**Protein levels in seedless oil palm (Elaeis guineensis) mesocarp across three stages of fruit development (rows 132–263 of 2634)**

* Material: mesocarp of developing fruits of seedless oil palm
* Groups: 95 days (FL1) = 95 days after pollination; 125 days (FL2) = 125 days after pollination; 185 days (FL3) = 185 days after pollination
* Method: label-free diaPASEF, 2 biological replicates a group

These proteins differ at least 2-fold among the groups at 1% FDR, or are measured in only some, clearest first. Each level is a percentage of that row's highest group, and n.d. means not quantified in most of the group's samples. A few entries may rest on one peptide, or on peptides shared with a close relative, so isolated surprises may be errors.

| Id | Name | 95 days (FL1) | 125 days (FL2) | 185 days (FL3) |
| --- | --- | --- | --- | --- |
| ncbi_105048820 | XP_010926579.1 29 kDa ribonucleoprotein A, chloroplastic | 46 | 100 | 8 |
| ncbi_105055684 | XP_010935910.1 pyruvate kinase isozyme A, chloroplastic | 11 | 35 | 100 |
| ncbi_12079399 | YP_006073113.1 acetyl-CoA carboxylase carboxyltransferase beta subunit | 10 | 35 | 100 |
| ncbi_105037799 | XP_010911724.1 putative germin-like protein 2-1 | n.d. | 9 | 100 |
| ncbi_105034557 | XP_010908072.2 LOW QUALITY PROTEIN: phosphoenolpyruvate carboxykinase (ATP)-like | n.d. | 8 | 100 |
| ncbi_105033875 | XP_010907142.1 probable purple acid phosphatase 20 | n.d. | 7 | 100 |
| ncbi_105057662 | XP_029124073.1 protein EARLY RESPONSIVE TO DEHYDRATION 15 | 100 | 68 | 10 |
| ncbi_105055645 | XP_010935853.1 probable aquaporin PIP1-2 | 100 | 5 | n.d. |
| ncbi_105038393 | XP_010912493.1 fructose-bisphosphate aldolase, chloroplastic | 10 | 3 | 100 |
| ncbi_105060547 | XP_010942614.1 dicarboxylate transporter 2.1, chloroplastic | 9 | 10 | 100 |
| ncbi_105055010 | XP_010934999.1 glycine cleavage system H protein 3, mitochondrial | 84 | 100 | 9 |
| ncbi_105055566 | XP_010935711.1 ABC transporter F family member 1 | 9 | 18 | 100 |
| ncbi_105058113 | XP_010939216.1 alpha-1,4 glucan phosphorylase L isozyme, chloroplastic/amyloplastic isoform X1 | 11 | 21 | 100 |
| ncbi_105049941 | XP_010928050.1 protein transport protein SFT2 | 39 | 7 | 100 |
| ncbi_105033352 | XP_019702175.1 cysteine proteinase inhibitor 12 | 11 | 24 | 100 |
| ncbi_105034980 | XP_010908653.2 crocetin glucosyltransferase 2 | 8 | 48 | 100 |
| ncbi_105056598 | XP_029123817.1 subtilisin-like protease SBT1.2 | 100 | 80 | 9 |
| ncbi_105049274 | XP_010927174.1 biotin carboxylase 1, chloroplastic isoform X1 | 11 | 71 | 100 |
| ncbi_105051793 | XP_010930695.1 RNA polymerase II transcriptional coactivator KIWI | 100 | 46 | 10 |
| ncbi_105056845 | XP_010937482.1 PLAT domain-containing protein 3 | 100 | 50 | 11 |
| ncbi_105055426 | XP_010935533.1 glutamine synthetase nodule isozyme | 6 | 59 | 100 |
| ncbi_105043681 | XP_010919638.1 PLAT domain-containing protein 3 | 100 | 15 | 8 |
| ncbi_105036399 | XP_010910470.1 PLASMODESMATA CALLOSE-BINDING PROTEIN 3 | 100 | 29 | 9 |
| ncbi_105039925 | XP_010914552.1 dihydrolipoyl dehydrogenase 2, chloroplastic | 12 | 65 | 100 |
| ncbi_105040959 | XP_010916030.1 fasciclin-like arabinogalactan protein 12 | 100 | 9 | 18 |
| ncbi_114912590 | XP_010931125.1 uncharacterized protein LOC114912590 | 100 | 40 | 9 |
| ncbi_105050654 | XP_010929058.1 protein ACTIVITY OF BC1 COMPLEX KINASE 7, chloroplastic | n.d. | 10 | 100 |
| ncbi_105057829 | XP_010938838.1 glutathione transferase GST 23 | 100 | 9 | n.d. |
| ncbi_105033312 | XP_010906353.3 LOW QUALITY PROTEIN: isoflavone reductase-like protein | 100 | 25 | 11 |
| ncbi_105035588 | XP_010909491.1 dihydrolipoyllysine-residue acetyltransferase component 4 of pyruvate dehydrogenase complex, chloroplastic | 12 | 65 | 100 |
| ncbi_105044074 | XP_010920172.1 trans-resveratrol di-O-methyltransferase | 100 | 11 | n.d. |
| ncbi_105061115 | XP_010943376.2 subtilisin-like protease SBT1.2 | 100 | 99 | 11 |
| ncbi_105044336 | XP_010920490.1 mannose-specific lectin | 100 | 8 | n.d. |
| ncbi_105056959 | XP_010937656.1 probable mediator of RNA polymerase II transcription subunit 37c | 100 | 22 | 9 |
| ncbi_105055844 | XP_029123643.1 serine carboxypeptidase-like 18 isoform X1 | 100 | 49 | 12 |
| ncbi_105041273 | XP_010916468.1 leucine-rich repeat extensin-like protein 2 | 100 | 42 | 12 |
| ncbi_105053936 | XP_010933586.1 uncharacterized protein LOC105053936 | n.d. | 8 | 100 |
| ncbi_105052637 | XP_010931815.1 glucose-6-phosphate/phosphate translocator 2, chloroplastic | n.d. | 8 | 100 |
| ncbi_105048935 | XP_010926739.1 uncharacterized protein LOC105048935 isoform X1 | 10 | 12 | 100 |
| ncbi_105042924 | XP_010918595.1 probable calcium-binding protein CML29 | n.d. | 100 | 6 |
| ncbi_105037477 | XP_010911436.1 binding partner of ACD11 1 | 100 | 40 | 11 |
| ncbi_105037369 | XP_010911347.1 cytochrome P450 71A1 | 7 | 11 | 100 |
| ncbi_105036204 | XP_010910272.1 phosphoglucan, water dikinase, chloroplastic | 12 | 10 | 100 |
| ncbi_105032408 | XP_010905155.1 FK506-binding protein 2 | 100 | 54 | 13 |
| ncbi_105035646 | XP_010909570.1 uncharacterized protein At4g14100 | 85 | 100 | 10 |
| ncbi_105044319 | XP_010920473.1 actin-depolymerizing factor | 9 | 91 | 100 |
| ncbi_105035673 | XP_010909614.2 pentatricopeptide repeat-containing protein At1g02060, chloroplastic | n.d. | 8 | 100 |
| ncbi_105042029 | XP_010917436.1 3-oxoacyl-[acyl-carrier-protein] synthase I, chloroplastic | 10 | 32 | 100 |
| ncbi_105051936 | XP_010930888.1 uncharacterized protein LOC105051936 | 13 | 26 | 100 |
| ncbi_105046400 | XP_010923278.1 aspartic proteinase-like protein 2 | 3 | 6 | 100 |
| ncbi_105056320 | XP_010936784.1 cysteine-rich and transmembrane domain-containing protein B | 20 | 6 | 100 |
| ncbi_105032853 | XP_010905734.1 uricase-2 isozyme 2 | 11 | 29 | 100 |
| ncbi_105040264 | XP_019705167.1 LOW QUALITY PROTEIN: acyl transferase 7-like | 10 | 16 | 100 |
| ncbi_105053875 | XP_010933499.1 plant intracellular Ras-group-related LRR protein 5 isoform X1 | 100 | 11 | n.d. |
| ncbi_105046819 | XP_010923851.2 LOW QUALITY PROTEIN: threonine synthase, chloroplastic-like | 9 | 22 | 100 |
| ncbi_12079471 | YP_006073110.1 ATP synthase CF1 epsilon subunit | 100 | 72 | 11 |
| ncbi_105058934 | XP_010940323.1 1,4-alpha-glucan-branching enzyme 1, chloroplastic/amyloplastic isoform X1 | 13 | 28 | 100 |
| ncbi_105037616 | XP_010911557.1 BURP domain-containing protein 6 | 100 | 26 | 9 |
| ncbi_105039221 | XP_010913603.1 long chain acyl-CoA synthetase 4 isoform X1 | 13 | 39 | 100 |
| ncbi_105050482 | XP_019708027.1 protein EMSY-LIKE 3 isoform X3 | 100 | 31 | 6 |
| ncbi_105048412 | XP_010926012.1 plastidic glucose transporter 4 | 10 | 12 | 100 |
| ncbi_105042401 | XP_010917895.1 tetratricopeptide repeat protein 4 homolog | 13 | 67 | 100 |
| ncbi_105039690 | XP_010914244.1 cytochrome P450 97B2, chloroplastic | 13 | 22 | 100 |
| ncbi_105054092 | XP_010933801.1 mavicyanin | 100 | 23 | 6 |
| ncbi_105052291 | XP_010931358.1 non-specific lipid-transfer protein 1 | 100 | 56 | 9 |
| ncbi_105038844 | XP_010913060.1 photosystem I reaction center subunit XI, chloroplastic | 100 | 81 | 11 |
| ncbi_105060617 | XP_019701365.1 isoamylase 3, chloroplastic | n.d. | 12 | 100 |
| ncbi_105040943 | XP_010916006.1 D-amino-acid transaminase, chloroplastic isoform X1 | 14 | 48 | 100 |
| ncbi_105037638 | XP_010911581.1 hevamine-A | n.d. | 9 | 100 |
| ncbi_105057736 | XP_010938732.1 UPF0481 protein At3g47200-like | 12 | 57 | 100 |
| ncbi_105043921 | XP_010919951.1 subtilisin-like protease SBT1.5 | 100 | 77 | 11 |
| ncbi_105043024 | XP_010918717.1 pheophorbide a oxygenase, chloroplastic | 11 | 20 | 100 |
| ncbi_105032745 | XP_010905629.2 pathogen-associated molecular patterns-induced protein A70 | 20 | 12 | 100 |
| ncbi_105051058 | XP_010929635.1 GEM-like protein 5 | 37 | 10 | 100 |
| ncbi_105046355 | XP_010923226.1 phosphoenolpyruvate/phosphate translocator 1, chloroplastic | 5 | 10 | 100 |
| ncbi_105045056 | XP_010921517.1 acetate/butyrate--CoA ligase AAE7, peroxisomal | 7 | 15 | 100 |
| ncbi_105040115 | XP_010914799.1 enolase-phosphatase E1 | 100 | 39 | 14 |
| ncbi_105036974 | XP_010910991.2 peroxidase 12-like | 22 | 14 | 100 |
| ncbi_105041056 | XP_010916149.1 zinc finger protein VAR3, chloroplastic | n.d. | 100 | 12 |
| ncbi_105034923 | XP_010908559.2 uncharacterized acetyltransferase At3g50280 | 66 | 11 | 100 |
| ncbi_105056475 | XP_010936991.1 uncharacterized protein LOC105056475 | 100 | 45 | 14 |
| ncbi_105048589 | XP_019708786.1 aldehyde dehydrogenase family 2 member C4 | 13 | 51 | 100 |
| ncbi_105038271 | XP_029118363.1 vacuolar protein sorting-associated protein 55 homolog isoform X1 | 13 | 61 | 100 |
| ncbi_105048130 | XP_010925641.1 phosphoglucan phosphatase LSF1, chloroplastic | n.d. | 12 | 100 |
| ncbi_105060549 | XP_010942615.1 probable bifunctional riboflavin biosynthesis protein RIBA 1, chloroplastic isoform X1 | 11 | 51 | 100 |
| ncbi_105054274 | XP_010934068.1 probable non-specific lipid-transfer protein AKCS9 | 100 | 44 | 10 |
| ncbi_105049258 | XP_010927151.1 ranBP2-type zinc finger protein At1g67325 isoform X1 | 100 | 61 | 10 |
| ncbi_105034274 | XP_010907658.1 sorbitol dehydrogenase | 14 | 100 | 50 |
| ncbi_105053549 | XP_010933064.1 thylakoid lumenal 29 kDa protein, chloroplastic isoform X1 | 100 | 75 | 8 |
| ncbi_105045976 | XP_010922738.1 non-specific lipid-transfer protein 1 | 100 | 14 | 23 |
| ncbi_105032900 | XP_029116992.1 cinnamoyl-CoA reductase 2 | 15 | 12 | 100 |
| ncbi_105045680 | XP_010922346.1 selenoprotein H | 100 | 63 | 13 |
| ncbi_105032121 | XP_010904780.1 uncharacterized GPI-anchored protein At4g28100 | 100 | 45 | 13 |
| ncbi_105033155 | XP_010906139.1 PLASMODESMATA CALLOSE-BINDING PROTEIN 3 | 100 | 31 | 13 |
| ncbi_105039804 | XP_010914386.2 uncharacterized protein LOC105039804 | 100 | 90 | 15 |
| ncbi_105033740 | XP_010906946.1 probable serine/threonine-protein kinase WNK3 isoform X1 | 9 | 94 | 100 |
| ncbi_105033205 | XP_019702131.1 senescence-specific cysteine protease SAG39 | 13 | 50 | 100 |
| ncbi_105053794 | XP_010933388.1 threonine dehydratase 1 biosynthetic, chloroplastic | 12 | 33 | 100 |
| ncbi_105059287 | XP_010940832.1 LOW QUALITY PROTEIN: pyruvate dehydrogenase E1 component subunit alpha-3, chloroplastic | 15 | 100 | 22 |
| ncbi_105040918 | XP_010915972.1 soluble starch synthase 1, chloroplastic/amyloplastic isoform X1 | n.d. | 12 | 100 |
| ncbi_105040244 | XP_010914985.1 bifunctional pinoresinol-lariciresinol reductase 2 isoform X1 | 100 | 32 | 10 |
| ncbi_105032462 | XP_010905218.2 F-box protein At1g55000 | 9 | 22 | 100 |
| ncbi_105033410 | XP_010906493.1 4-hydroxy-3-methylbut-2-en-1-yl diphosphate synthase (ferredoxin), chloroplastic | 15 | 37 | 100 |
| ncbi_105040594 | XP_010915489.1 peroxidase P7 | 100 | 35 | 15 |
| ncbi_105040256 | XP_010915013.1 subtilisin-like protease SBT1.7 | 100 | 79 | 9 |
| ncbi_105043919 | XP_010919949.1 inosine-5'-monophosphate dehydrogenase | 13 | 46 | 100 |
| ncbi_105053162 | XP_010932521.2 LOW QUALITY PROTEIN: receptor protein kinase TMK1-like | n.d. | 9 | 100 |
| ncbi_105040520 | XP_010915379.1 hexokinase-2 | n.d. | 11 | 100 |
| ncbi_105053751 | XP_010933323.1 protein HIGH ARSENIC CONTENT 1, mitochondrial | 14 | 13 | 100 |
| ncbi_105054706 | XP_010934578.1 uncharacterized protein LOC105054706 | n.d. | 12 | 100 |
| ncbi_105048398 | XP_010925994.1 18.1 kDa class I heat shock protein | 71 | 100 | 14 |
| ncbi_105053632 | XP_010933183.1 probable aquaporin TIP1-1 | 100 | 24 | 13 |
| ncbi_105054115 | XP_010933851.1 uncharacterized protein LOC105054115 | 100 | 71 | 13 |
| ncbi_105044072 | XP_010920170.1 trans-resveratrol di-O-methyltransferase | 15 | 57 | 100 |
| ncbi_105036044 | XP_010910081.1 defensin Ec-AMP-D2 | 100 | 58 | 16 |
| ncbi_105052943 | XP_010932230.1 plasma membrane ATPase 4 | 8 | 38 | 100 |
| ncbi_105047976 | XP_010925445.1 eukaryotic initiation factor 4A-8 | 100 | n.d. | 14 |
| ncbi_105037459 | XP_010911423.1 methyltransferase-like protein 7A | 11 | 100 | 100 |
| ncbi_105056603 | XP_010937159.1 malate dehydrogenase, chloroplastic | 14 | 21 | 100 |
| ncbi_105059882 | XP_010941678.1 glyceraldehyde-3-phosphate dehydrogenase GAPCP1, chloroplastic | 16 | 67 | 100 |
| ncbi_105054100 | XP_010933825.1 calcium-binding protein KIC | 60 | 100 | 11 |
| ncbi_105059550 | XP_010941183.1 pyruvate dehydrogenase E1 component subunit beta | 13 | 100 | 75 |
| ncbi_105033308 | XP_019707464.1 peroxidase 5 | 27 | 15 | 100 |
| ncbi_105033514 | XP_010906670.1 aspartyl protease family protein At5g10770 | 100 | 9 | 23 |
| ncbi_105038936 | XP_029118537.1 ADP,ATP carrier protein 1, mitochondrial isoform X1 | 18 | 11 | 100 |
| ncbi_105060813 | XP_010942947.1 subtilisin-like protease SBT1.2 | 100 | 52 | 13 |
| ncbi_105033756 | XP_010906968.1 uncharacterized protein LOC105033756 isoform X1 | 12 | 39 | 100 |
| ncbi_105035820 | XP_010909818.1 NDR1/HIN1-like protein 12 | 24 | 14 | 100 |
| ncbi_105043406 | XP_010919240.1 DNA-directed RNA polymerases II, IV and V subunit 6A | 15 | 100 | n.d. |
| ncbi_105038544 | XP_010912687.1 cytochrome c | 100 | 48 | 7 |
| ncbi_105050555 | XP_010928934.1 acetyl-coenzyme A carboxylase carboxyl transferase subunit alpha, chloroplastic | 15 | 67 | 100 |
| ncbi_105055847 | XP_010936155.1 serine carboxypeptidase-like 18 | 100 | 53 | 13 |